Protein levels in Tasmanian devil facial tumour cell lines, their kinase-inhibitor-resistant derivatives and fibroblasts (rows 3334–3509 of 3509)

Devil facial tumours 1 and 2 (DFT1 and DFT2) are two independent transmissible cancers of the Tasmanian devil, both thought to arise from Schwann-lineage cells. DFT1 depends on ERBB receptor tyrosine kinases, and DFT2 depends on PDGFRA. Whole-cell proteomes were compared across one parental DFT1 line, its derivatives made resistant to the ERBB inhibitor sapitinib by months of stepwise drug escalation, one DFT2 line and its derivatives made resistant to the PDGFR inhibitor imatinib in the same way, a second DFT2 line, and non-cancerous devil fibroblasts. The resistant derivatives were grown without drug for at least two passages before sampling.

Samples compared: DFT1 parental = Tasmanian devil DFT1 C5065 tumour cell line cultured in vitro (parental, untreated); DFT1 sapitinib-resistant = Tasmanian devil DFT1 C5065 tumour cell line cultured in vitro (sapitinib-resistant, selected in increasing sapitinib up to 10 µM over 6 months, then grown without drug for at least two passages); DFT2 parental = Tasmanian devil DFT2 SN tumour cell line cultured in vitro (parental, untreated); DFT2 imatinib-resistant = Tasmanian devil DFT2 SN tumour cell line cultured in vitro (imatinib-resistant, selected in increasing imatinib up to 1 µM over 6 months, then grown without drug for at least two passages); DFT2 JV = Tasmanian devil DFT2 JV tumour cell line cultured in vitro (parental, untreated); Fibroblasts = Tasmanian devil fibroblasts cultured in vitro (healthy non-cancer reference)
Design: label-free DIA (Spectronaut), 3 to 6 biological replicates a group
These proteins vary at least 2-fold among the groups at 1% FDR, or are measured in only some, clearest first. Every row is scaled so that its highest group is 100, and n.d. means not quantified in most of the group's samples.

symbol	protein	DFT1 parental	DFT1 sapitinib-resistant	DFT2 parental	DFT2 imatinib-resistant	DFT2 JV	Fibroblasts
A0A7N4P0T5	Lysophospholipid acyltransferase 7	100	81	54	48	64	78
MOB1A	MOB kinase activator 1A	51	48	74	61	71	100
FAM136A	Protein FAM136A	95	100	76	61	74	47
MAPK6	mitogen-activated protein kinase	72	69	47	48	46	100
PIP4P2	Phosphatidylinositol-4,5-bisphosphate 4-phosphatase	39	77	43	47	100	64
ARMC9	LisH domain-containing protein ARMC9	92	100	54	91	62	47
RFC1	Replication factor C subunit 1	100	85	88	82	80	49
GIPC1	GIPC PDZ domain containing family member 1	47	61	100	65	95	88
TK1	Thymidine kinase	64	46	78	100	68	40
CHAF1A	Chromatin assembly factor 1 subunit A	53	65	93	100	87	44
TENT5A	polynucleotide adenylyltransferase	100	51	n.d.	n.d.	47	n.d.
PLRG1	Pleiotropic regulator 1	100	87	72	70	69	50
MGAT4B	Alpha-1,3-mannosyl-glycoprotein 4-beta-N-acetylglucosaminyltransferase B	97	100	80	48	70	58
SIAE	Sialic acid acetylesterase	46	49	60	46	100	67
DUSP22	Dual specificity phosphatase 22	49	57	n.d.	48	55	100
EZH2	Histone-lysine N-methyltransferase EZH2	62	48	77	100	78	53
BRIX1	Ribosome biogenesis protein BRX1 homolog	70	47	68	100	52	49
DLC1	DLC1 Rho GTPase activating protein	100	81	55	79	71	42
DDX54	RNA helicase	100	70	70	78	49	50
MRPL17	Large ribosomal subunit protein bL17m	42	46	100	71	98	72
ALKBH8	Alkylated DNA repair protein alkB homolog 8	100	74	53	56	47	52
DPYSL2	Amidohydrolase-related domain-containing protein	66	55	80	68	100	47
CIBAR1	CBY1 interacting BAR domain containing 1	100	84	48	60	58	93
FAM20C	FAM20 C-terminal domain-containing protein	60	78	47	42	100	80
TMEM161B	Transmembrane protein 161B	55	52	75	93	100	50
TCIM	Transcriptional and immune response regulator	n.d.	n.d.	18	100	45	n.d.
RRM2	Ribonucleotide reductase regulatory subunit M2	52	41	90	100	66	82
TK2	Thymidine kinase 2	98	71	81	100	91	42
ACTN2	Actinin alpha 2	40	59	58	48	93	100
UBR7	Ubiquitin protein ligase E3 component n-recognin 7	86	100	94	97	71	44
SRI	Sorcin	57	63	77	48	57	100
PIGL	N-acetylglucosaminylphosphatidylinositol deacetylase	47	42	90	72	100	68
NECTIN2	Ig-like domain-containing protein	54	54	51	44	45	100
BAZ1A	Bromodomain adjacent to zinc finger domain 1A	59	65	86	100	88	47
TRMT13	tRNA:m(4)X modification enzyme TRM13	44	61	89	100	73	67
PEX12	Peroxisome assembly protein 12	81	100	71	52	52	46
DESI2	Desumoylating isopeptidase 2	41	41	42	48	45	100
C6orf89	Bombesin receptor activated protein	100	72	44	83	59	90
RRP8	Ribosomal RNA-processing protein 8	69	48	59	100	53	52
PRXL2A	Uncharacterized protein	100	86	49	49	56	48
CKAP2	Cytoskeleton-associated protein 2 C-terminal domain-containing protein	77	46	81	95	100	60
LRP5	LDL receptor related protein 5	n.d.	n.d.	100	n.d.	n.d.	37
CD99L2	CD99 molecule like 2	43	47	59	100	66	82
CMC1	COX assembly mitochondrial protein	86	100	65	49	49	44
PSME2	Proteasome activator subunit 2	55	65	100	50	66	81
RPUSD2	RNA pseudouridine synthase domain containing 2	96	100	60	65	43	73
RNF167	RING-type E3 ubiquitin transferase	47	69	100	94	84	87
RRP12	Ribosomal RNA processing 12 homolog	100	79	63	91	57	50
RECQL5	ATP-dependent DNA helicase	74	53	44	51	56	100
LOC100919810	Transmembrane 9 superfamily member	54	68	41	45	62	100
FAM118A	Family with sequence similarity 118 member A	95	100	80	70	77	48
LOC100930430	F-box protein 6	52	51	100	69	65	45
UFM1	Ubiquitin-fold modifier 1	78	70	50	53	75	100
G3VDH5	[tau protein] kinase	65	74	61	48	66	100
LATS1	Large tumor suppressor kinase 1	73	50	79	100	72	75
FAM234A	Family with sequence similarity 234 member A	53	49	70	95	76	100
SLC35F1	Solute carrier family 35 member F1	68	88	67	44	100	n.d.
TTPAL	Alpha tocopherol transfer protein like	41	62	73	100	72	73
TMCC1	Transmembrane and coiled-coil domain family 1	68	73	51	45	100	79
NSA2	Ribosome biogenesis protein NSA2 homolog	69	44	64	92	54	100
ARRB1	Arrestin beta 1	63	46	n.d.	n.d.	n.d.	100
FN3KRP	protein-ribulosamine 3-kinase	98	100	88	75	77	47
LOC105751110	U1 small nuclear ribonucleoprotein C	85	74	80	41	100	66
MRM1	rRNA methyltransferase 1, mitochondrial	73	100	49	72	70	49
GRK6	G protein-coupled receptor kinase 6	76	82	59	52	44	100
SKA1	Spindle and kinetochore-associated protein 1	55	68	93	95	100	46
FLNC	Filamin C	46	66	94	90	75	100
TAX1BP1	Tax1 binding protein 1	81	79	49	100	54	63
DGKQ	Diacylglycerol kinase	65	n.d.	47	42	55	100
EPN3	Epsin 3	51	45	55	53	64	100
NUDT22	Nudix hydrolase 22	50	51	74	55	100	90
MIS18A	Mis18 domain-containing protein	43	44	62	100	62	55
PRTFDC1	Phosphoribosyl transferase domain containing 1	85	100	n.d.	n.d.	n.d.	64
FBLN1	Fibulin-1	23	60	n.d.	47	61	100
TIMM8B	Mitochondrial import inner membrane translocase subunit	96	100	64	42	74	75
MTRR	5-methyltetrahydrofolate-homocysteine methyltransferase reductase	54	46	50	54	56	100
C16orf87	Chromosome 16 open reading frame 87	95	95	85	83	100	49
DNAJB5	DnaJ heat shock protein family (Hsp40) member B5	57	66	88	100	66	49
NUDT4	diphosphoinositol-polyphosphate diphosphatase	53	44	100	61	59	61
NECAP2	NECAP endocytosis associated 2	46	65	100	71	72	73
LRRC8C	Leucine rich repeat containing 8 VRAC subunit C	49	50	83	100	92	62
COX1	Cytochrome c oxidase subunit 1	44	51	100	95	73	63
TTC33	Uncharacterized protein	100	88	69	53	50	77
SPATS2L	Spermatogenesis associated serine rich 2 like	47	65	n.d.	n.d.	55	100
DBR1	Debranching RNA lariats 1	62	70	100	85	87	47
ZNF451	Zinc finger protein 451	100	76	46	50	62	76
SLC35B1	Solute carrier family 35 member B1	49	51	59	90	91	100
POLR2F	DNA-directed RNA polymerases I, II, and III subunit RPABC2	96	100	78	78	69	46
CHD1L	Chromodomain helicase DNA binding protein 1 like	100	60	47	77	65	46
IGSF11	Immunoglobulin superfamily member 11	44	65	82	93	100	n.d.
F3	Tissue factor	51	n.d.	n.d.	27	n.d.	100
TBC1D10A	TBC1 domain family member 10A	62	44	100	78	81	58
EML3	EMAP like 3	60	74	100	46	74	93
ENTPD6	Ectonucleoside triphosphate diphosphohydrolase 6	53	100	57	74	50	n.d.
MPV17L2	MPV17 mitochondrial inner membrane protein like 2	94	100	49	74	82	54
PROCR	Protein C receptor	49	81	71	61	57	100
G3WKP0	Protein phosphatase 1 regulatory subunit 12B	64	49	51	81	69	100
PTPN13	Uncharacterized protein	46	50	100	49	89	49
CDH11	Cadherin 11	60	45	n.d.	n.d.	n.d.	100
BFAR	Bifunctional apoptosis regulator	44	45	65	69	81	100
DCUN1D4	DCN1-like protein	87	100	52	48	45	59
ST8SIA1	ST8 alpha-N-acetyl-neuraminide alpha-2,8-sialyltransferase 1	71	100	66	49	98	76
NDUFA2	NADH dehydrogenase [ubiquinone] 1 alpha subcomplex subunit 2	50	51	100	77	94	66
PBK	PDZ binding kinase	53	51	90	100	79	48
MRTFB	Myocardin related transcription factor B	65	77	100	96	78	45
RHOQ	Ras homolog family member Q	100	75	72	47	46	95
DNAJB2	J domain-containing protein	89	100	50	60	47	77
G3VB80	Transcription initiation factor IIF subunit alpha	50	47	86	100	87	71
MPPE1	Metallophosphoesterase 1	99	100	59	77	75	48
TRUB2	TruB pseudouridine synthase family member 2	76	100	81	95	72	45
ABHD17A	Abhydrolase domain containing 17A, depalmitoylase	100	77	45	63	56	65
MRPL55	Mitochondrial ribosomal protein L55	49	58	88	100	81	76
HNRNPA1	Heterogeneous nuclear ribonucleoprotein A1	90	80	80	100	73	50
DDX21	RNA helicase	48	54	54	100	52	90
CXADR	Ig-like domain-containing protein	n.d.	47	n.d.	n.d.	n.d.	100
ITPK1	Inositol-tetrakisphosphate 1-kinase	45	54	55	62	61	100
BCAS2	Pre-mRNA-splicing factor SPF27	100	83	63	48	68	54
FNIP1	UDENN FNIP1/2-type domain-containing protein	100	73	45	50	71	n.d.
C5orf15	Chromosome 5 open reading frame 15	69	64	70	100	74	49
PPP3CC	Serine/threonine-protein phosphatase	77	100	56	49	48	54
SIK3	non-specific serine/threonine protein kinase	88	72	81	49	66	100
TSKU	Tsukushi, small leucine rich proteoglycan	57	49	63	77	100	52
PCYT1B	choline-phosphate cytidylyltransferase	62	68	100	69	65	48
RNF170	RING-type E3 ubiquitin transferase	46	58	87	77	92	100
UQCC2	Ubiquinol-cytochrome-c reductase complex assembly factor 2	57	52	100	62	93	50
BET1	t-SNARE coiled-coil homology domain-containing protein	100	92	61	48	91	93
HSCB	HscB mitochondrial iron-sulfur cluster cochaperone	100	96	83	91	80	49
ABCC10	ATP binding cassette subfamily C member 10	49	63	59	61	76	100
FHIP2B	FHF complex subunit HOOK interacting protein 2B	49	73	79	82	61	100
ARL5B	ADP ribosylation factor like GTPase 5B	75	100	51	49	53	67
WDR74	WD repeat domain 74	100	74	69	95	73	49
TSTD3	Sulfurtransferase	100	85	62	50	61	61
RAB33B	RAB33B, member RAS oncogene family	100	90	50	60	55	97
CRLF1	Cytokine receptor like factor 1	66	100	n.d.	n.d.	n.d.	n.d.
SLC38A7	Solute carrier family 38 member 7	57	72	93	48	89	100
IL16	Pro-interleukin-16	100	48	n.d.	n.d.	n.d.	n.d.
RDH12	Retinol dehydrogenase 12	67	73	100	90	91	49
GARRE1	Granule associated Rac and RHOG effector 1	100	50	73	63	68	50
CIT	Citron Rho-interacting kinase	70	73	95	91	100	48
ATP2B1	Calcium-transporting ATPase	65	57	98	58	100	48
LOC100913881	BRCT domain-containing protein	80	77	84	92	100	50
MFSD3	Major facilitator superfamily domain containing 3	27	22	100	n.d.	n.d.	24
SMPDL3A	Acid sphingomyelinase-like phosphodiesterase	100	90	n.d.	n.d.	n.d.	50
ZEB1	Zinc finger E-box binding homeobox 1	n.d.	n.d.	100	63	n.d.	43
P3H2	procollagen-proline 3-dioxygenase	n.d.	n.d.	60	59	93	100
G3VII5	Grh/CP2 DB domain-containing protein	62	100	n.d.	n.d.	n.d.	n.d.
GPM6B	Glycoprotein M6B	91	44	56	100	48	n.d.
PRUNE2	CRAL-TRIO domain-containing protein	84	60	n.d.	n.d.	n.d.	100
HSPB8	Heat shock protein family B (small) member 8	62	100	n.d.	100	n.d.	59
PPP1R1B	Protein phosphatase 1 regulatory inhibitor subunit 1B	100	50	n.d.	n.d.	n.d.	n.d.
LOC100935350	RNase H type-1 domain-containing protein	79	100	n.d.	n.d.	n.d.	n.d.
LOC100935262	HSF-type DNA-binding domain-containing protein	100	87	n.d.	n.d.	n.d.	n.d.
MSRB3	Peptide-methionine (R)-S-oxide reductase	100	60	n.d.	n.d.	n.d.	49
TNC	Tenascin C	95	55	73	100	94	n.d.
COL2A1	Collagen type II alpha 1 chain	n.d.	n.d.	n.d.	n.d.	48	100
ICA1L	Islet cell autoantigen 1 like	n.d.	n.d.	100	51	n.d.	n.d.
KANK4	KN motif and ankyrin repeat domains 4	100	75	n.d.	n.d.	n.d.	n.d.
HMGA2	High mobility group AT-hook 2	100	50	n.d.	n.d.	n.d.	n.d.
TTC9	Tetratricopeptide repeat domain 9	100	59	57	n.d.	n.d.	85
A0A7N4PB03	Coiled-coil serine rich protein 2	n.d.	74	65	83	100	80
A0A7N4P9E8	NTF2 domain-containing protein	73	100	n.d.	n.d.	n.d.	n.d.
CHST14	Carbohydrate sulfotransferase	n.d.	n.d.	89	78	79	100
F11R	Junctional adhesion molecule A	n.d.	n.d.	n.d.	n.d.	n.d.	100
PTX3	Pentraxin 3	n.d.	n.d.	n.d.	n.d.	n.d.	100
PIPOX	sarcosine oxidasee (formaldehyde-forming)	n.d.	n.d.	n.d.	100	n.d.	n.d.
SLC7A11	Solute carrier family 7 member 11	n.d.	n.d.	n.d.	n.d.	n.d.	100
PTGES	glutathione transferase	n.d.	n.d.	n.d.	n.d.	n.d.	100
SERPINB2	Serpin family B member 2	n.d.	n.d.	n.d.	n.d.	n.d.	100
ATP6AP1L	ATPase H+ transporting accessory protein 1 like	n.d.	n.d.	n.d.	n.d.	n.d.	100
A0A7N4NNF1	PH domain-containing protein	n.d.	n.d.	n.d.	n.d.	n.d.	100
FHL2	Four and a half LIM domains 2	n.d.	n.d.	n.d.	n.d.	n.d.	100
LOC100928233	Enoyl reductase (ER) domain-containing protein	n.d.	n.d.	n.d.	n.d.	n.d.	100
DPEP1	Dipeptidase	n.d.	n.d.	n.d.	n.d.	n.d.	100
IL1R2	Ig-like domain-containing protein	n.d.	n.d.	n.d.	n.d.	n.d.	100
PCOLCE	Procollagen C-endopeptidase enhancer	n.d.	n.d.	n.d.	n.d.	n.d.	100
A0A7N4P6B8	Laminin subunit alpha 3	n.d.	n.d.	n.d.	n.d.	n.d.	100